# Time course of phospholipid species in human U2OS cells after dimerizer-induced PERK activation (negative-mode LC-MS)

U2OS osteosarcoma cells carrying dimerizer-responsive PERK (Dmr-PERK) were exposed to 0.05 nM AP20187 for 0 to 24 h to activate the integrated stress response selectively. Activated PERK phosphorylates eIF2α, which reduces global translation and induces stress-responsive genes. Lipids were profiled in negative ion mode, which mainly captures phospholipids.

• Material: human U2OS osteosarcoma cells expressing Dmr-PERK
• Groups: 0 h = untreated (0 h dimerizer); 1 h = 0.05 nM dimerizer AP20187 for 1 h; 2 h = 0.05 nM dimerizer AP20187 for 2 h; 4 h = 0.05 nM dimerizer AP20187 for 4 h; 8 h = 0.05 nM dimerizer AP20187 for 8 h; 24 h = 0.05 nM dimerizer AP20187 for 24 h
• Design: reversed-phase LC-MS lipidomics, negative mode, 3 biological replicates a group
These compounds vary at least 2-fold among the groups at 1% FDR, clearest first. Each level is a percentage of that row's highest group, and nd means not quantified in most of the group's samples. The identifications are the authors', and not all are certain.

• PE P-16:0/16:0 — 0 h = 92, 1 h = 100, 2 h = 97, 4 h = 90, 8 h = 56, 24 h = 24
• PE P-18:0/16:0 — 0 h = 89, 1 h = 93, 2 h = 100, 4 h = 86, 8 h = 60, 24 h = 27
• PE 16:0/16:0 — 0 h = 79, 1 h = 98, 2 h = 100, 4 h = 84, 8 h = 51, 24 h = 24
• PE 16:0/14:0 — 0 h = 89, 1 h = 100, 2 h = 89, 4 h = 92, 8 h = 54, 24 h = 27
• PE 18:1/20:5 — 0 h = 100, 1 h = 92, 2 h = 92, 4 h = 91, 8 h = 45, 24 h = 28
• PE 16:1/18:1 — 0 h = 96, 1 h = 100, 2 h = 90, 4 h = 99, 8 h = 54, 24 h = 29
• PE 16:0/16:1 or PE 14:0/18:1 — 0 h = 97, 1 h = 100, 2 h = 96, 4 h = 89, 8 h = 54, 24 h = 32
• PE 20:4/16:1 — 0 h = 98, 1 h = 100, 2 h = 93, 4 h = 91, 8 h = 52, 24 h = 32
• PE 18:2/18:1 — 0 h = 100, 1 h = 91, 2 h = 85, 4 h = 86, 8 h = 64, 24 h = 29
• PS 18:0_16:0 — 0 h = 96, 1 h = 100, 2 h = 74, 4 h = 69, 8 h = 54, 24 h = 32
• PE 20:3/17:1 — 0 h = 95, 1 h = 100, 2 h = 75, 4 h = 81, 8 h = 67, 24 h = 26

Most of the varying species are phosphatidylethanolamines with saturated or monounsaturated chains, such as PE 16:0/16:0, PE 16:0/14:0 and the plasmalogen PE P-16:0/16:0. They hold steady through 4 h, then drop at 8 h and fall to roughly a quarter to a third of their peak by 24 h. Some PE species with polyunsaturated chains fall in the same way.